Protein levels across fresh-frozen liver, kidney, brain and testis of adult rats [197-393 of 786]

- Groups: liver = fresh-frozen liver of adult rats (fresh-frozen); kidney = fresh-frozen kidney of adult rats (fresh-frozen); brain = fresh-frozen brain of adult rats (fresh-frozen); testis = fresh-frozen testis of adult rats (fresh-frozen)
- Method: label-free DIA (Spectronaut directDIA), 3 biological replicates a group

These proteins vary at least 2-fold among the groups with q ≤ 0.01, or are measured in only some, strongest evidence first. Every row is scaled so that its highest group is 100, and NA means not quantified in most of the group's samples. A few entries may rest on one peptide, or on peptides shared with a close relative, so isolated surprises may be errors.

Membrane-associated progesterone receptor component 1 (Pgrmc1): liver = 100, kidney = 28, brain = 14, testis = 12; Calreticulin (Calr): liver = 100, kidney = 33, brain = 24, testis = 73; NADH dehydrogenase [ubiquinone] 1 alpha subcomplex subunit 7 (Ndufa7): liver = 54, kidney = 100, brain = 95, testis = 26; Actin, aortic smooth muscle (Acta2): liver = 25, kidney = 41, brain = 42, testis = 100; ATP synthase F(1) complex subunit gamma, mitochondrial (Atp5f1c): liver = 59, kidney = 100, brain = 71, testis = 24; Transcription intermediary factor 1-beta (Trim28): liver = 15, kidney = 16, brain = 21, testis = 100; Basement membrane-specific heparan sulfate proteoglycan core protein (Hspg2): liver = 22, kidney = 100, brain = 22, testis = 30; GTP:AMP phosphotransferase AK3, mitochondrial (Ak3): liver = 61, kidney = 100, brain = 24, testis = 28; Malate dehydrogenase, mitochondrial (Mdh2): liver = 71, kidney = 87, brain = 100, testis = 22; 10 kDa heat shock protein, mitochondrial (Hspe1): liver = 87, kidney = 100, brain = 37, testis = 26; Aminopeptidase (Npepps): liver = 22, kidney = 37, brain = 100, testis = 38; Dolichyl-diphosphooligosaccharide--protein glycosyltransferase subunit 1 (Rpn1): liver = 100, kidney = 39, brain = 26, testis = 65; Isoamyl acetate-hydrolyzing esterase 1 homolog (Iah1): liver = 32, kidney = 100, brain = 17, testis = 30; Clathrin heavy chain (Cltc): liver = 25, kidney = 49, brain = 100, testis = 32; Myosin-10 (Myh11): liver = 20, kidney = 34, brain = 32, testis = 100.
Serotransferrin (Tf): liver = 100, kidney = 58, brain = 21, testis = 81; Ndufb8: liver = 51, kidney = 99, brain = 100, testis = 26; Coactosin-like protein (Cotl1): liver = 16, kidney = 100, brain = 65, testis = 18; Spectrin beta chain, non-erythrocytic 2 (Sptbn2): liver = 21, kidney = 28, brain = 100, testis = 18; ATP synthase peripheral stalk subunit OSCP, mitochondrial (Atp5po): liver = 62, kidney = 100, brain = 79, testis = 28; ATP synthase F(1) complex catalytic subunit beta, mitochondrial (Atp5f1b): liver = 66, kidney = 100, brain = 79, testis = 28; Transthyretin (Ttr): liver = 91, kidney = 100, brain = 15, testis = 51; Purb: liver = 21, kidney = 33, brain = 100, testis = 25; NADH dehydrogenase [ubiquinone] 1 beta subcomplex subunit 10 (Ndufb10): liver = 52, kidney = 100, brain = 86, testis = 27; 2-oxoisovalerate dehydrogenase subunit alpha, mitochondrial (Bckdha): liver = 100, kidney = 92, brain = 22, testis = 18; Propionyl-CoA carboxylase alpha chain, mitochondrial (Pcca): liver = 81, kidney = 100, brain = 33, testis = 20; Protein disulfide-isomerase A3 (Pdia3): liver = 100, kidney = 35, brain = 22, testis = 92; Very long-chain specific acyl-CoA dehydrogenase, mitochondrial (Acadvl): liver = 100, kidney = 85, brain = 24, testis = 18; Tubulin beta-4B chain (Tubb4b): liver = 16, kidney = 23, brain = 100, testis = 50; ATP synthase peripheral stalk subunit F6, mitochondrial (Atp5pf): liver = 70, kidney = 100, brain = 66, testis = 28.
NADH dehydrogenase [ubiquinone] 1 alpha subcomplex subunit 8 (Ndufa8): liver = 51, kidney = 100, brain = 83, testis = 27; Cytoplasmic FMR1-interacting protein (Cyfip2): liver = 18, kidney = 32, brain = 100, testis = 17; ES1 protein homolog, mitochondrial (P56571): liver = 78, kidney = 100, brain = 73, testis = 28; ATP synthase peripheral stalk subunit d, mitochondrial (Atp5pd): liver = 70, kidney = 100, brain = 70, testis = 28; AP-2 complex subunit mu (Ap2m1): liver = 28, kidney = 39, brain = 100, testis = 25; small monomeric GTPase (Rab5a): liver = 28, kidney = 56, brain = 100, testis = 46; Dolichyl-diphosphooligosaccharide--protein glycosyltransferase subunit 2 (Rpn2): liver = 100, kidney = 44, brain = 29, testis = 69; Pccb: liver = 84, kidney = 100, brain = 37, testis = 24; NADH dehydrogenase [ubiquinone] 1 alpha subcomplex subunit 2 (Ndufa2): liver = 55, kidney = 100, brain = 84, testis = 29; Ndufs7: liver = 42, kidney = 91, brain = 100, testis = 27; Enolase-phosphatase E1 (Enoph1): liver = 17, kidney = 20, brain = 100, testis = 53; EF-hand domain-containing protein D2 (Efhd2): liver = 25, kidney = 23, brain = 100, testis = 39; Glucose-6-phosphate isomerase (Gpi): liver = 28, kidney = 57, brain = 100, testis = 31; D-3-phosphoglycerate dehydrogenase (Phgdh): liver = 8, kidney = 100, brain = 53, testis = 70; Aflatoxin B1 aldehyde reductase member 2 (Akr7a2): liver = 48, kidney = 100, brain = 21, testis = 26.
Leucine-rich repeat-containing protein 59 (Lrrc59): liver = 100, kidney = 31, brain = 21, testis = 31; Peroxiredoxin-4 (Prdx4): liver = 99, kidney = 20, brain = 21, testis = 100; Amine oxidase (Maoa): liver = 95, kidney = 38, brain = 100, testis = 30; Polypyrimidine tract-binding protein 1 (Ptbp1): liver = 74, kidney = 90, brain = 25, testis = 100; SH3 domain-binding glutamic acid-rich-like protein (Sh3bgrl2): liver = 29, kidney = 72, brain = 100, testis = 27; ADP-ribosylation factor-like protein 8B (Arl8b): liver = 25, kidney = 63, brain = 100, testis = 61; Lectin, mannose-binding 2 (Lman2): liver = 100, kidney = 56, brain = 31, testis = 94; Inpp1: liver = 28, kidney = 65, brain = 100, testis = 20; Phosphoglycerate kinase 1 (Pgk1): liver = 66, kidney = 93, brain = 100, testis = 26; Albumin (Alb): liver = 88, kidney = 84, brain = 24, testis = 100; Heterogeneous nuclear ribonucleoprotein F (Hnrnpf): liver = 42, kidney = 45, brain = 25, testis = 100; Glyceraldehyde-3-phosphate dehydrogenase (Gapdh): liver = 52, kidney = 72, brain = 100, testis = 29; NADH dehydrogenase [ubiquinone] 1 alpha subcomplex subunit 6 (Ndufa6): liver = 45, kidney = 100, brain = 93, testis = 29; Ppa1: liver = 100, kidney = 23, brain = 48, testis = 81; Dolichyl-diphosphooligosaccharide--protein glycosyltransferase 48 kDa subunit (Ddost): liver = 100, kidney = 40, brain = 29, testis = 74.
Enoyl-CoA delta isomerase 2 (Eci2): liver = 100, kidney = 54, brain = 23, testis = 25; Fetuin-B (Fetub): liver = 79, kidney = 83, brain = 22, testis = 100; N(G),N(G)-dimethylarginine dimethylaminohydrolase 1 (Ddah1): liver = 28, kidney = 100, brain = 32, testis = 21; Tubulin-specific chaperone A (Tbca): liver = 29, kidney = 23, brain = 15, testis = 100; Septin-11 (Septin11): liver = 24, kidney = 36, brain = 100, testis = 20; Triosephosphate isomerase (Tpi1): liver = 42, kidney = 63, brain = 100, testis = 30; Alpha-enolase (Eno1): liver = 35, kidney = 100, brain = 65, testis = 28; AP-2 complex subunit beta (Ap2b1): liver = 20, kidney = 32, brain = 100, testis = 49; ADP/ATP translocase 2 (Slc25a5): liver = 48, kidney = 100, brain = 85, testis = 30; Serine/threonine-protein phosphatase 2A catalytic subunit beta isoform (Ppp2cb): liver = 26, kidney = 36, brain = 100, testis = 44; Deaminated glutathione amidase (Nit1): liver = 67, kidney = 100, brain = 27, testis = 39; AP-2 complex subunit alpha-2 (Ap2a2): liver = 32, kidney = 50, brain = 100, testis = 27; Cytochrome c oxidase subunit 5B, mitochondrial (Cox5b): liver = 54, kidney = 100, brain = 60, testis = 27; NADH dehydrogenase [ubiquinone] 1 alpha subcomplex subunit 10, mitochondrial (Ndufa10): liver = 50, kidney = 97, brain = 100, testis = 33; S-formylglutathione hydrolase (Esd): liver = 100, kidney = 80, brain = 48, testis = 28.
Aconitase 1 (Aco1): liver = 70, kidney = 100, brain = 29, testis = 32; 3-hydroxyisobutyrate dehydrogenase, mitochondrial (Hibadh): liver = 94, kidney = 100, brain = 28, testis = 33; RuvB-like 1 (Ruvbl1): liver = 20, kidney = 22, brain = 28, testis = 100; NADH dehydrogenase [ubiquinone] flavoprotein 3, mitochondrial (Ndufv3): liver = 50, kidney = 97, brain = 100, testis = 27; Polyadenylate-binding protein 1 (Pabpc1): liver = 34, kidney = 23, brain = 22, testis = 100; Radixin (Rdx): liver = 100, kidney = 67, brain = 37, testis = 27; NAD(P) transhydrogenase, mitochondrial (Nnt): liver = 56, kidney = 100, brain = 22, testis = 28; NADH-ubiquinone oxidoreductase 75 kDa subunit, mitochondrial (Ndufs1): liver = 48, kidney = 100, brain = 94, testis = 32; NADH dehydrogenase [ubiquinone] iron-sulfur protein 2, mitochondrial (Ndufs2): liver = 52, kidney = 100, brain = 94, testis = 33; ATP synthase peripheral stalk subunit b, mitochondrial (Atp5pb): liver = 59, kidney = 100, brain = 80, testis = 31; NADP-retinol dehydrogenase (Rdh11): liver = 60, kidney = 15, brain = 24, testis = 100; Dihydrolipoamide acetyltransferase component of pyruvate dehydrogenase complex (Dbt): liver = 100, kidney = 100, brain = 34, testis = 30; Heat shock protein HSP 90-alpha (Hsp90aa1): liver = 14, kidney = 14, brain = 31, testis = 100; Translin (Tsn): liver = 17, kidney = 20, brain = 39, testis = 100; NADH dehydrogenase [ubiquinone] 1 alpha subcomplex subunit 13 (Ndufa13): liver = 53, kidney = 100, brain = 95, testis = 31.
Nucleophosmin (Npm1): liver = 30, kidney = 38, brain = 28, testis = 100; Secretory carrier-associated membrane protein 1 (Scamp1): liver = 30, kidney = 43, brain = 100, testis = 62; Calpain-2 catalytic subunit (Capn2): liver = 33, kidney = 46, brain = 100, testis = 22; Peroxiredoxin-1 (Prdx1): liver = 100, kidney = 64, brain = 26, testis = 49; Serine/threonine-protein phosphatase 2A 65 kDa regulatory subunit A beta isoform (Ppp2r1b): liver = 30, kidney = 38, brain = 100, testis = 52; Ubiquinone biosynthesis protein COQ9, mitochondrial (Coq9): liver = 100, kidney = 74, brain = 30, testis = 36; Mitochondrial proton/calcium exchanger protein (Letm1): liver = 58, kidney = 100, brain = 86, testis = 23; Thioredoxin, mitochondrial (Txn2): liver = 100, kidney = 96, brain = 62, testis = 34; Gelsolin (Gsn): liver = 20, kidney = 100, brain = 93, testis = 49; NADH dehydrogenase [ubiquinone] 1 alpha subcomplex subunit 12 (Ndufa12): liver = 55, kidney = 100, brain = 85, testis = 32; Pyridoxal phosphate homeostasis protein (Plpbp): liver = 50, kidney = 100, brain = 46, testis = 27; Cytochrome b-c1 complex subunit 7 (Uqcrb): liver = 59, kidney = 100, brain = 76, testis = 27; Glycerol-3-phosphate dehydrogenase [NAD(+)], cytoplasmic (Gpd1): liver = 100, kidney = 48, brain = 34, testis = 24; 14-3-3 protein epsilon (Ywhae): liver = 26, kidney = 34, brain = 100, testis = 70; X-prolyl aminopeptidase 1 (Xpnpep1): liver = 19, kidney = 70, brain = 28, testis = 100.
NADH dehydrogenase [ubiquinone] 1 beta subcomplex subunit 4 (Ndufb4): liver = 53, kidney = 100, brain = 98, testis = 33; RNA 3'-terminal phosphate cyclase (Rtca): liver = 19, kidney = 44, brain = 48, testis = 100; Coiled-coil-helix-coiled-coil-helix domain containing 3 (Chchd3): liver = 42, kidney = 100, brain = 53, testis = 30; Glutathione synthetase (Gss): liver = 51, kidney = 100, brain = 19, testis = 29; Clathrin light chain B (Cltb): liver = 32, kidney = 43, brain = 100, testis = 26; Alpha-1-antiproteinase (Serpina1): liver = 55, kidney = 58, brain = 23, testis = 100; Tpm2: liver = 27, kidney = 69, brain = 43, testis = 100; Protein phosphatase 2 scaffold subunit A alpha (Ppp2r1a): liver = 34, kidney = 37, brain = 100, testis = 36; Alpha-centractin (Actr1a): liver = 24, kidney = 41, brain = 100, testis = 71; Caldesmon 1 (Cald1): liver = 100, kidney = 89, brain = 27, testis = 81; Clathrin light chain A (Clta): liver = 37, kidney = 86, brain = 100, testis = 31; Large ribosomal subunit protein eL31 (Rpl31): liver = 100, kidney = 55, brain = 31, testis = 57; Cytosol aminopeptidase (Lap3): liver = 100, kidney = 54, brain = 27, testis = 27; Trifunctional enzyme subunit alpha, mitochondrial (Hadha): liver = 100, kidney = 70, brain = 31, testis = 71; Phosphoglycerate mutase 1 (Pgam1): liver = 37, kidney = 57, brain = 100, testis = 34.
L-lactate dehydrogenase A chain (Ldha): liver = 100, kidney = 19, brain = 33, testis = 22; Hdlbp: liver = 100, kidney = 34, brain = 25, testis = 24; NADH dehydrogenase [ubiquinone] 1 beta subcomplex subunit 5, mitochondrial (Ndufb5): liver = 44, kidney = 100, brain = 94, testis = 33; Hypoxia up-regulated protein 1 (Hyou1): liver = 67, kidney = 29, brain = 35, testis = 100; Vimentin (Vim): liver = 22, kidney = 35, brain = 47, testis = 100; Ubiquitin thioesterase OTUB1 (Otub1): liver = 25, kidney = 33, brain = 100, testis = 58; ADP-ribosylation factor 3 (Arf3/Arf1): liver = 24, kidney = 44, brain = 100, testis = 73; Proteasome activator complex subunit 1 (Psme1): liver = 100, kidney = 68, brain = 25, testis = 39; Inositol-1-monophosphatase (Impa1): liver = 26, kidney = 52, brain = 100, testis = 84; Cytochrome b-c1 complex subunit 6, mitochondrial (Uqcrh): liver = 56, kidney = 100, brain = 91, testis = 34; Hemopexin (Hpx): liver = 57, kidney = 67, brain = 25, testis = 100; Platelet-activating factor acetylhydrolase IB subunit alpha (Pafah1b1): liver = 27, kidney = 36, brain = 100, testis = 72; Cytoplasmic dynein 1 heavy chain 1 (Dync1h1): liver = 27, kidney = 47, brain = 100, testis = 76; Protein-L-isoaspartate(D-aspartate) O-methyltransferase (Pcmt1): liver = 26, kidney = 29, brain = 100, testis = 75; Serine protease inhibitor A3L (Serpina3l): liver = 64, kidney = 49, brain = 22, testis = 100.
Heat shock protein 105 kDa (Hsph1): liver = 46, kidney = 48, brain = 100, testis = 27; Alpha-soluble NSF attachment protein (Napa): liver = 34, kidney = 41, brain = 100, testis = 34; Carbonic anhydrase 2 (Ca2): liver = 38, kidney = 98, brain = 100, testis = 22; Nucleoside diphosphate kinase A (Nme1): liver = 30, kidney = 36, brain = 100, testis = 55; Dihydrolipoyl dehydrogenase, mitochondrial (Dld): liver = 86, kidney = 100, brain = 75, testis = 36; threonine--tRNA ligase (Tars1): liver = 100, kidney = 37, brain = 43, testis = 45; NADH dehydrogenase [ubiquinone] 1 alpha subcomplex subunit 3 (Ndufa3-ps3): liver = 45, kidney = 90, brain = 100, testis = 32; Non-selective voltage-gated ion channel VDAC2 (Vdac2): liver = 26, kidney = 54, brain = 87, testis = 100; Sec61b: liver = 100, kidney = 33, brain = 23, testis = 44; Ras-related protein Rab-6A (Rab6a): liver = 32, kidney = 40, brain = 100, testis = 59; small monomeric GTPase (Rab2a): liver = 28, kidney = 41, brain = 100, testis = 78; NADH dehydrogenase [ubiquinone] 1 beta subcomplex subunit 9 (Ndufb9): liver = 46, kidney = 87, brain = 100, testis = 37; Pin1: liver = 29, kidney = 35, brain = 100, testis = 59; Ethanolamine-phosphate cytidylyltransferase (Pcyt2): liver = 100, kidney = 35, brain = 55, testis = 35; Casein kinase II subunit beta (Csnk2b): liver = 32, kidney = 43, brain = 100, testis = 94.
Aminopeptidase B (Rnpep): liver = 22, kidney = 36, brain = 53, testis = 100; Collagen type VI alpha 3 chain (Col6a3): liver = 24, kidney = 100, brain = 20, testis = 85; RuvB-like helicase (Ruvbl2): liver = 22, kidney = 27, brain = 29, testis = 100; Blvrb: liver = 100, kidney = 33, brain = 33, testis = 39; Inter-alpha-trypsin inhibitor heavy chain 4 (Itih4): liver = 89, kidney = 66, brain = 28, testis = 100; Large ribosomal subunit protein eL38 (Rpl38): liver = 100, kidney = 56, brain = 35, testis = 59; Dynactin subunit 2 (Dctn2): liver = 32, kidney = 43, brain = 100, testis = 62; Guanine nucleotide-binding protein G(s) subunit alpha isoforms short (Gnas): liver = 36, kidney = 58, brain = 100, testis = 33; Peroxiredoxin-2 (Prdx2): liver = 30, kidney = 46, brain = 100, testis = 65; Trifunctional enzyme subunit beta, mitochondrial (Hadhb): liver = 100, kidney = 71, brain = 30, testis = 78; Microtubule-associated protein RP/EB family member 1 (Mapre1): liver = 26, kidney = 46, brain = 54, testis = 100; GTP-binding nuclear protein Ran (Ran): liver = 23, kidney = 26, brain = 43, testis = 100; Actin-related protein 2/3 complex subunit 1A (Arpc1a): liver = 31, kidney = 46, brain = 100, testis = 30; Mitochondrial carnitine/acylcarnitine carrier protein (Slc25a20): liver = 100, kidney = 49, brain = 30, testis = 69; Serine protease inhibitor A3K (Serpina3k): liver = 74, kidney = 52, brain = 26, testis = 100.
Basigin (Bsg): liver = 61, kidney = 100, brain = 39, testis = 33; Apool: liver = 80, kidney = 100, brain = 36, testis = 44; Dihydropteridine reductase (Qdpr): liver = 100, kidney = 78, brain = 51, testis = 24; Lysosome-associated membrane glycoprotein 1 (Lamp1): liver = 38, kidney = 100, brain = 32, testis = 68; ATP synthase F(1) complex subunit delta, mitochondrial (Atp5f1d): liver = 66, kidney = 100, brain = 82, testis = 35; Large ribosomal subunit protein eL13 (Rpl13): liver = 100, kidney = 55, brain = 33, testis = 61; Large ribosomal subunit protein uL11 (Rpl12): liver = 100, kidney = 54, brain = 35, testis = 67; Ubiquitin carboxyl-terminal hydrolase 7 (Usp7): liver = 25, kidney = 30, brain = 40, testis = 100; UMP-CMP kinase (Cmpk1): liver = 95, kidney = 100, brain = 75, testis = 25; Calmodulin-1 (Calm1/Calm2/Calm3): liver = 25, kidney = 39, brain = 100, testis = 91; NADH dehydrogenase [ubiquinone] flavoprotein 2, mitochondrial (Ndufv2): liver = 49, kidney = 100, brain = 93, testis = 35; Large ribosomal subunit protein eL24 (Rpl24): liver = 100, kidney = 55, brain = 30, testis = 53; Transferrin receptor protein 1 (Tfrc): liver = 53, kidney = 33, brain = 60, testis = 100; RNA helicase (Ddx4): liver = 31, kidney = 21, brain = 25, testis = 100; Dynamin-like GTPase OPA1, mitochondrial (Opa1): liver = 51, kidney = 63, brain = 100, testis = 33.
Dihydrolipoyllysine-residue acetyltransferase component of pyruvate dehydrogenase complex, mitochondrial (Dlat): liver = 34, kidney = 86, brain = 100, testis = 43; Dynactin subunit 1 (Dctn1): liver = 33, kidney = 50, brain = 100, testis = 69; Oxaloacetate tautomerase Fahd2a, mitochondrial (Fahd2a): liver = 59, kidney = 100, brain = 53, testis = 25; Protein MIX23 (Mix23): liver = 100, kidney = 70, brain = 31, testis = 59; Thioredoxin reductase 2, mitochondrial (Txnrd2): liver = 98, kidney = 100, brain = 71, testis = 32; Ubiquitin carboxyl-terminal hydrolase isozyme L3 (Uchl3): liver = 27, kidney = 30, brain = 42, testis = 100; 3-hydroxyisobutyryl-CoA hydrolase, mitochondrial (Hibch): liver = 100, kidney = 60, brain = 48, testis = 36; Toll-interacting protein (Tollip): liver = 37, kidney = 54, brain = 100, testis = 48; Programmed cell death protein 5 (Pdcd5): liver = 30, kidney = 23, brain = 40, testis = 100; Large ribosomal subunit protein uL23 (Rpl23a): liver = 100, kidney = 55, brain = 35, testis = 65; Syntaxin-12 (Stx12): liver = 38, kidney = 56, brain = 100, testis = 92; Rbbp4: liver = 33, kidney = 40, brain = 42, testis = 100; Citramalyl-CoA lyase, mitochondrial (Clybl): liver = 58, kidney = 100, brain = 33, testis = 30; Cytochrome b-c1 complex subunit 1, mitochondrial (Uqcrc1): liver = 53, kidney = 100, brain = 91, testis = 39; Large ribosomal subunit protein uL22 (Rpl17): liver = 100, kidney = 54, brain = 34, testis = 63.
Alpha-2-HS-glycoprotein (Ahsg): liver = 98, kidney = 96, brain = 28, testis = 100; Cathepsin B (Ctsb): liver = 29, kidney = 100, brain = 22, testis = 19.